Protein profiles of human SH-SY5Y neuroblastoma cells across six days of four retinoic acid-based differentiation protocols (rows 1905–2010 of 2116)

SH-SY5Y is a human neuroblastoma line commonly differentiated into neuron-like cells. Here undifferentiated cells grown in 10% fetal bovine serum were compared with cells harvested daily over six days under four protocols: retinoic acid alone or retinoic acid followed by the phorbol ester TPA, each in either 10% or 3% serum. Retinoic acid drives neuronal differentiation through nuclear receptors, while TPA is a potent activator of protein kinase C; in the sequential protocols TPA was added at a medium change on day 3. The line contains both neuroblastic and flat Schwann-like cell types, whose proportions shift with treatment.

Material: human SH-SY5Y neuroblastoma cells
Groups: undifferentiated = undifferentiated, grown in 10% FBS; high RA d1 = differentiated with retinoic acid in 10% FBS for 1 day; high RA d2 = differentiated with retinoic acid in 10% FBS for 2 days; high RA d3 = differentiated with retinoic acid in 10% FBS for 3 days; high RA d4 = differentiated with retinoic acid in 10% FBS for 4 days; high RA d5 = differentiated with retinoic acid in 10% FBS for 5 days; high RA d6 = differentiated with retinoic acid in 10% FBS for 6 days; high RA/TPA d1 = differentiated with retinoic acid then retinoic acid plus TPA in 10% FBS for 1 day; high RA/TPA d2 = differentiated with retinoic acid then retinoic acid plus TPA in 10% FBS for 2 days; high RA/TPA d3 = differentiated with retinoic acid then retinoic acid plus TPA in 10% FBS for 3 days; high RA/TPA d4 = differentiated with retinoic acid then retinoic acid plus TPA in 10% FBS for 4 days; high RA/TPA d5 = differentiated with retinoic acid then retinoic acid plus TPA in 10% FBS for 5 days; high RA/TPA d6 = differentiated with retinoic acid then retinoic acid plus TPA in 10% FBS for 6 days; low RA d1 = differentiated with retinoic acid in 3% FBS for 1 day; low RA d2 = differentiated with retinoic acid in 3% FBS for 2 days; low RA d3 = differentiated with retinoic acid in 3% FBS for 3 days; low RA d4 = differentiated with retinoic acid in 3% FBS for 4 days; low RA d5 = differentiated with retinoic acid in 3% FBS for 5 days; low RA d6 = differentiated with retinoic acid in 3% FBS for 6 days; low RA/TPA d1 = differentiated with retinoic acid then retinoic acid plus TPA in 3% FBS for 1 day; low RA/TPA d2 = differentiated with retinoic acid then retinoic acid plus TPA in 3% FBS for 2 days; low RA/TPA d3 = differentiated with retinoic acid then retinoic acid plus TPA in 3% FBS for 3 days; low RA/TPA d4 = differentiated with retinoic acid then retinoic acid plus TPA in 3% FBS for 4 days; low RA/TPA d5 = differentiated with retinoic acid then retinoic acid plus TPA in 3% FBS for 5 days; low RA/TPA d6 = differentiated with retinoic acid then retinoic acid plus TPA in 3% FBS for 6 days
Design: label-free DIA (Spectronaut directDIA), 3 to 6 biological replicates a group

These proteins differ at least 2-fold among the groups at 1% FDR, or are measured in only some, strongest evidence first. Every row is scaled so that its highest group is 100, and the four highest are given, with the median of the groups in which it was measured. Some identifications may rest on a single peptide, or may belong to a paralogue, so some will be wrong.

gene name	description	levels
CDKN1A	Cyclin-dependent kinase inhibitor 1	high RA d4 (100), high RA/TPA d6 (95), low RA/TPA d1 (70), high RA/TPA d4 (69), median of 25 (57)
RP2	Protein XRP2	high RA d6 (100), low RA d2 (98), high RA d3 (95), high RA d5 (91), median of 25 (73)
ESYT1	Extended synaptotagmin-1	high RA/TPA d6 (100), high RA d6 (94), high RA/TPA d5 (87), low RA d5 (77), median of 25 (63)
C1GALT1	Glycoprotein-N-acetylgalactosamine 3-beta-galactosyltransferase 1	low RA d6 (100), high RA d5 (88), high RA d6 (86), high RA d2 (63), median of 25 (51)
TTI1	TELO2-interacting protein 1 homolog	high RA d1 (100), undifferentiated (97), low RA d1 (95), low RA/TPA d2 (87), median of 25 (70)
CASP6	Caspase-6	high RA/TPA d4 (100), low RA/TPA d4 (96), low RA/TPA d5 (86), low RA/TPA d6 (85), median of 25 (64)
MANSC1	MANSC domain-containing protein 1	high RA d5 (100), low RA d6 (97), low RA d2 (86), high RA d6 (76), median of 25 (54)
KCTD1	BTB/POZ domain-containing protein KCTD1	undifferentiated (100), high RA/TPA d1 (92), low RA/TPA d1 (87), low RA/TPA d2 (85), median of 25 (61)
TRIR	Telomerase RNA component interacting RNase	high RA d1 (100), undifferentiated (95), low RA/TPA d4 (87), low RA d1 (84), median of 25 (65)
NSMCE3	Non-structural maintenance of chromosomes element 3 homolog	high RA/TPA d6 (100), high RA d2 (92), high RA/TPA d5 (89), high RA d1 (84), median of 25 (67)
PAK1IP1	p21-activated protein kinase-interacting protein 1	high RA d1 (100), undifferentiated (98), high RA d5 (86), high RA/TPA d5 (85), median of 25 (65)
GOLGA5	Golgin subfamily A member 5	high RA d6 (100), high RA d5 (90), high RA d3 (83), low RA d6 (80), median of 25 (55)
NDUFB9	NADH dehydrogenase [ubiquinone] 1 beta subcomplex subunit 9	high RA d6 (100), high RA d4 (89), low RA/TPA d5 (84), low RA d3 (83), median of 25 (68)
APPL2	DCC-interacting protein 13-beta	low RA/TPA d3 (100), low RA/TPA d2 (92), low RA d4 (91), low RA d5 (82), median of 25 (63)
ACOX1	Peroxisomal acyl-coenzyme A oxidase 1	low RA/TPA d1 (100), high RA/TPA d2 (93), high RA/TPA d1 (90), high RA d4 (86), median of 25 (76)
DHX16	Pre-mRNA-splicing factor ATP-dependent RNA helicase DHX16	high RA/TPA d6 (100), high RA d1 (99), high RA d5 (96), high RA/TPA d4 (93), median of 25 (70)
SLC11A2	Natural resistance-associated macrophage protein 2	undifferentiated (100), high RA d1 (93), high RA/TPA d1 (77), low RA d2 (75), median of 25 (63)
DRAP1	Dr1-associated corepressor	low RA/TPA d4 (100), high RA d1 (99), high RA/TPA d3 (96), high RA/TPA d4 (94), median of 25 (82)
TMEM104	Transmembrane protein 104	low RA d6 (100), high RA d1 (93), low RA d1 (82), undifferentiated (79), median of 25 (66)
SLK	STE20-like serine/threonine-protein kinase	high RA/TPA d6 (100), high RA/TPA d4 (89), high RA/TPA d5 (87), high RA d5 (76), median of 25 (62)
FASTKD2	FAST kinase domain-containing protein 2, mitochondrial	high RA/TPA d1 (100), high RA/TPA d2 (88), low RA d1 (87), high RA d1 (86), median of 25 (66)
C1orf52	UPF0690 protein C1orf52	high RA d1 (100), high RA d4 (82), low RA d4 (82), low RA/TPA d5 (80), median of 25 (63)
MRPS18B	Small ribosomal subunit protein mS40	high RA d6 (100), high RA d3 (93), high RA/TPA d6 (85), high RA/TPA d2 (84), median of 25 (73)
ANAPC2	Anaphase-promoting complex subunit 2	high RA d1 (100), low RA d6 (92), low RA d1 (90), high RA d5 (87), median of 25 (69)
CTDP1	RNA polymerase II subunit A C-terminal domain phosphatase	undifferentiated (100), low RA d2 (98), low RA/TPA d5 (95), high RA d1 (94), median of 25 (82)
EI24	Etoposide-induced protein 2.4 homolog	high RA d3 (100), low RA d6 (96), high RA d5 (92), high RA d6 (92), median of 25 (72)
TXNRD2	Thioredoxin reductase 2, mitochondrial	high RA d4 (100), high RA d6 (100), low RA d4 (83), low RA d3 (78), median of 25 (68)
TIMM44	Mitochondrial import inner membrane translocase subunit TIM44	high RA d4 (100), low RA d1 (99), low RA/TPA d1 (98), low RA d2 (97), median of 25 (76)
GTPBP3	5-taurinomethyluridine-[tRNA] synthase subunit GTPB3, mitochondrial	high RA d6 (100), low RA d6 (98), low RA d1 (91), high RA d3 (87), median of 25 (77)
RABIF	Guanine nucleotide exchange factor MSS4	high RA/TPA d4 (100), low RA/TPA d6 (89), low RA d4 (87), low RA/TPA d4 (86), median of 25 (67)
SDHA	Succinate dehydrogenase [ubiquinone] flavoprotein subunit, mitochondrial	high RA d6 (100), high RA/TPA d6 (95), high RA d4 (95), high RA d3 (90), median of 25 (73)
MRPS30	Large ribosomal subunit protein mL65	high RA/TPA d2 (100), low RA/TPA d1 (96), low RA d1 (88), high RA/TPA d1 (87), median of 25 (74)
RCC1L	RCC1-like G exchanging factor-like protein	high RA d6 (100), high RA d4 (83), high RA d5 (81), high RA/TPA d6 (78), median of 25 (62)
RER1	Protein RER1	high RA d6 (100), high RA d3 (91), high RA d1 (74), high RA d5 (72), median of 25 (54)
ANKRD40	Ankyrin repeat domain-containing protein 40	high RA/TPA d6 (100), high RA/TPA d1 (97), high RA/TPA d5 (88), low RA/TPA d1 (83), median of 25 (70)
CHMP6	Charged multivesicular body protein 6	high RA d1 (100), high RA d3 (94), low RA d6 (90), high RA d6 (89), median of 25 (64)
CHTF18	Chromosome transmission fidelity protein 18 homolog	low RA d5 (100), low RA/TPA d3 (90), low RA d6 (90), high RA/TPA d3 (85), median of 25 (70)
MED14	Mediator of RNA polymerase II transcription subunit 14	high RA/TPA d6 (100), high RA d5 (89), high RA/TPA d5 (82), low RA/TPA d4 (75), median of 25 (59)
OXSM	3-oxoacyl-[acyl-carrier-protein] synthase, mitochondrial	high RA d4 (100), high RA d3 (92), high RA d6 (91), low RA d3 (87), median of 25 (76)
VPS52	Vacuolar protein sorting-associated protein 52 homolog	low RA d6 (100), high RA/TPA d6 (85), high RA/TPA d5 (83), low RA/TPA d6 (81), median of 25 (70)
MRPL15	Large ribosomal subunit protein uL15m	low RA/TPA d1 (100), undifferentiated (95), high RA d3 (93), low RA d1 (93), median of 25 (74)
CENPH	Centromere protein H	low RA/TPA d5 (100), high RA d1 (100), low RA d6 (99), high RA/TPA d1 (99), median of 25 (83)
TMED5	Transmembrane emp24 domain-containing protein 5	high RA d3 (100), high RA d4 (94), low RA d1 (91), high RA d5 (89), median of 25 (78)
BABAM2	BRISC and BRCA1-A complex member 2	high RA/TPA d1 (100), low RA/TPA d1 (93), low RA/TPA d2 (91), low RA/TPA d3 (85), median of 25 (68)
NARS2	Asparaginyl-tRNA synthetase	high RA d4 (100), high RA d6 (95), high RA/TPA d6 (93), high RA d3 (91), median of 25 (70)
NIPSNAP3A	Protein NipSnap homolog 3A	high RA d4 (100), low RA/TPA d1 (92), high RA d6 (88), low RA d4 (87), median of 25 (77)
ARHGAP35	Rho GTPase-activating protein 35	low RA d6 (100), low RA d2 (90), low RA d3 (86), high RA d1 (85), median of 25 (75)
DNPH1	5-hydroxymethyl-dUMP N-hydrolase	undifferentiated (100), low RA/TPA d3 (97), low RA/TPA d1 (94), high RA/TPA d2 (94), median of 25 (79)
MORC2	ATPase MORC2	high RA/TPA d5 (100), high RA d2 (93), low RA d2 (89), high RA d6 (88), median of 25 (73)
PNPT1	Polyribonucleotide nucleotidyltransferase 1, mitochondrial	high RA d6 (100), high RA d4 (97), high RA d3 (94), low RA d2 (93), median of 25 (77)
L2HGDH	L-2-hydroxyglutarate dehydrogenase, mitochondrial	high RA d6 (100), high RA d4 (93), low RA/TPA d6 (93), low RA d3 (88), median of 25 (79)
SYNM	Synemin	undifferentiated (100), high RA/TPA d4 (89), high RA/TPA d5 (79), high RA/TPA d1 (79), median of 25 (59)
WDR4	tRNA (guanine-N(7)-)-methyltransferase non-catalytic subunit WDR4	high RA/TPA d1 (100), undifferentiated (92), low RA/TPA d1 (86), low RA d1 (82), median of 25 (65)
LARS2	Leucine--tRNA ligase, mitochondrial	high RA d6 (100), low RA d6 (87), high RA d4 (82), high RA/TPA d6 (76), median of 25 (69)
GLS	Glutaminase kidney isoform, mitochondrial	low RA/TPA d1 (100), high RA/TPA d1 (98), low RA d1 (95), high RA/TPA d2 (89), median of 25 (71)
ZNF609	Zinc finger protein 609	high RA d3 (100), high RA/TPA d6 (99), high RA/TPA d5 (87), high RA d2 (85), median of 25 (65)
PDSS2	All trans-polyprenyl-diphosphate synthase PDSS2	high RA d3 (100), high RA d6 (95), low RA d3 (87), high RA/TPA d1 (81), median of 25 (56)
TFAM	Transcription factor A, mitochondrial	high RA d6 (100), high RA d4 (83), high RA/TPA d2 (82), low RA d2 (80), median of 25 (61)
LGMN	Legumain	high RA/TPA d3 (100), low RA/TPA d5 (100), low RA/TPA d6 (98), low RA/TPA d3 (95), median of 25 (86)
NDUFV2	NADH dehydrogenase [ubiquinone] flavoprotein 2, mitochondrial	high RA d4 (100), low RA d6 (97), high RA d6 (97), low RA/TPA d5 (89), median of 25 (68)
MRPS25	Small ribosomal subunit protein mS25	high RA d6 (100), high RA/TPA d2 (89), high RA d3 (82), low RA d3 (80), median of 25 (69)
BCAT2	Branched-chain-amino-acid aminotransferase, mitochondrial	high RA d6 (100), high RA/TPA d6 (96), high RA d4 (88), high RA/TPA d3 (84), median of 25 (69)
NXN	Nucleoredoxin	high RA d3 (100), high RA d2 (92), undifferentiated (86), high RA/TPA d1 (85), median of 25 (73)
DNLZ	DNL-type zinc finger protein	low RA/TPA d1 (100), high RA d4 (96), low RA d1 (89), high RA d1 (88), median of 25 (70)
MIF	Macrophage migration inhibitory factor	low RA/TPA d1 (100), high RA d4 (95), low RA d3 (91), high RA/TPA d1 (81), median of 25 (60)
PPP1R2/PPP1R2B	Protein phosphatase inhibitor 2	low RA/TPA d3 (100), low RA d4 (94), low RA/TPA d1 (92), low RA/TPA d2 (91), median of 25 (81)
COTL1	Coactosin-like protein	low RA/TPA d1 (100), high RA/TPA d1 (95), high RA/TPA d4 (95), low RA/TPA d2 (91), median of 25 (71)
ZNHIT6	Box C/D snoRNA protein 1	high RA d1 (100), high RA/TPA d4 (85), undifferentiated (84), high RA d5 (73), median of 23 (48)
GPATCH11	G patch domain-containing protein 11	undifferentiated (100), high RA d1 (99), high RA d2 (85), low RA/TPA d4 (84), median of 25 (69)
PALM	Paralemmin-1	low RA d5 (100), high RA d3 (94), low RA d4 (94), high RA/TPA d6 (93), median of 25 (82)
TIGAR	Fructose-2,6-bisphosphatase TIGAR	high RA d4 (100), high RA/TPA d4 (95), high RA/TPA d6 (91), low RA/TPA d4 (90), median of 25 (75)
RAP1B	Ras-related protein Rap-1b	high RA d6 (100), high RA d3 (90), high RA d5 (87), low RA d2 (86), median of 25 (65)
VMA22	Vacuolar ATPase assembly protein VMA22	high RA/TPA d1 (100), high RA/TPA d2 (98), high RA d4 (97), low RA d5 (96), median of 25 (73)
EHHADH	Peroxisomal bifunctional enzyme	low RA d3 (100), high RA d6 (94), high RA d3 (89), high RA/TPA d2 (85), median of 25 (69)
NDUFS1	NADH-ubiquinone oxidoreductase 75 kDa subunit, mitochondrial	high RA d6 (100), high RA d4 (98), low RA/TPA d6 (94), low RA/TPA d5 (91), median of 25 (80)
CANT1	Soluble calcium-activated nucleotidase 1	high RA d6 (100), high RA d5 (68), low RA d1 (67), high RA d2 (65), median of 25 (55)
NDUFS3	NADH dehydrogenase [ubiquinone] iron-sulfur protein 3, mitochondrial	high RA d4 (100), high RA d6 (86), low RA/TPA d6 (85), low RA/TPA d1 (84), median of 25 (74)
NBN	Nibrin	high RA d1 (100), high RA d2 (90), low RA d1 (85), undifferentiated (78), median of 25 (68)
BCKDHA	2-oxoisovalerate dehydrogenase subunit alpha, mitochondrial	high RA d6 (100), high RA d4 (99), high RA d3 (97), high RA/TPA d6 (97), median of 25 (82)
ADPGK	ADP-dependent glucokinase	high RA d3 (100), high RA/TPA d6 (92), low RA d5 (86), low RA/TPA d1 (84), median of 25 (73)
TRIP10	Cdc42-interacting protein 4	high RA/TPA d6 (100), high RA d3 (91), high RA/TPA d3 (87), low RA/TPA d2 (86), median of 25 (75)
STX17	Syntaxin-17	high RA d6 (100), high RA d3 (89), high RA/TPA d5 (87), high RA/TPA d3 (82), median of 25 (74)
ADAM10	Disintegrin and metalloproteinase domain-containing protein 10	high RA d6 (100), low RA d6 (97), high RA d3 (87), low RA d5 (74), median of 25 (58)
GLRX5	Glutaredoxin-related protein 5, mitochondrial	low RA/TPA d1 (100), high RA/TPA d1 (100), low RA d2 (97), low RA d6 (86), median of 25 (69)
WDR76	WD repeat-containing protein 76	low RA d6 (100), low RA/TPA d5 (84), high RA d1 (81), high RA d6 (80), median of 25 (59)
ERGIC3	Endoplasmic reticulum-Golgi intermediate compartment protein 3	high RA d6 (100), high RA/TPA d4 (87), high RA d5 (87), high RA d3 (85), median of 25 (65)
PLXNA3	Plexin-A3	high RA d6 (100), low RA d6 (100), low RA d3 (90), low RA d2 (82), median of 25 (62)
TRAP1	Heat shock protein 75 kDa, mitochondrial	low RA d1 (100), low RA/TPA d1 (99), high RA/TPA d1 (96), undifferentiated (93), median of 25 (80)
FKBP1B	Peptidyl-prolyl cis-trans isomerase FKBP1B	high RA/TPA d6 (100), low RA/TPA d6 (93), high RA/TPA d5 (82), low RA/TPA d5 (78), median of 25 (63)
ETFB	Electron transfer flavoprotein subunit beta	high RA d4 (100), high RA d6 (87), low RA d2 (87), low RA/TPA d1 (86), median of 25 (72)
ABCF1	ATP-binding cassette sub-family F member 1	high RA d3 (100), high RA d5 (87), high RA d6 (83), low RA d1 (81), median of 25 (55)
WIZ	Protein Wiz	low RA d6 (100), high RA/TPA d5 (90), high RA d5 (89), low RA d1 (81), median of 25 (64)
ZNRD2	Protein ZNRD2	low RA d4 (100), high RA/TPA d1 (92), low RA/TPA d6 (88), high RA/TPA d4 (86), median of 25 (74)
ZDHHC5	Palmitoyltransferase ZDHHC5	low RA/TPA d5 (100), high RA/TPA d5 (99), low RA d6 (98), high RA d6 (97), median of 25 (84)
CLN5	Bis(monoacylglycero)phosphate synthase CLN5	low RA d6 (100), high RA d4 (82), high RA d6 (81), high RA d5 (78), median of 25 (62)
TMED10	Transmembrane emp24 domain-containing protein 10	high RA d6 (100), high RA d3 (94), high RA d5 (69), low RA d5 (69), median of 25 (57)
FASTKD5	FAST kinase domain-containing protein 5, mitochondrial	high RA d6 (100), low RA/TPA d5 (90), low RA d2 (90), high RA d4 (84), median of 25 (73)
GYS1	Glycogen [starch] synthase, muscle	high RA d4 (100), low RA/TPA d1 (81), undifferentiated (81), high RA d1 (78), median of 25 (69)
PRR3	Proline-rich protein 3	low RA d1 (100), high RA d1 (95), low RA d5 (94), high RA d4 (89), median of 25 (70)
NOP56	Nucleolar protein 56	high RA d3 (100), low RA d1 (86), high RA/TPA d6 (74), high RA d5 (72), median of 25 (55)
PCID2	PCI domain-containing protein 2	low RA d6 (100), high RA/TPA d6 (98), high RA d5 (91), high RA d6 (88), median of 25 (70)
LMO7	LIM domain only protein 7	undifferentiated (100), high RA d2 (93), high RA d3 (88), low RA/TPA d1 (86), median of 25 (73)
ALCAM	CD166 antigen	high RA/TPA d6 (100), low RA/TPA d5 (90), low RA/TPA d6 (83), low RA d5 (83), median of 25 (60)
D2HGDH	D-2-hydroxyglutarate dehydrogenase, mitochondrial	low RA d2 (100), high RA d6 (95), high RA/TPA d6 (89), high RA d3 (80), median of 25 (64)
DDX23	Probable ATP-dependent RNA helicase DDX23	high RA/TPA d6 (100), high RA/TPA d5 (82), high RA d5 (77), high RA d3 (76), median of 25 (66)
TIMM13	Mitochondrial import inner membrane translocase subunit Tim13	low RA/TPA d1 (100), high RA/TPA d1 (96), high RA d4 (86), low RA d1 (83), median of 25 (64)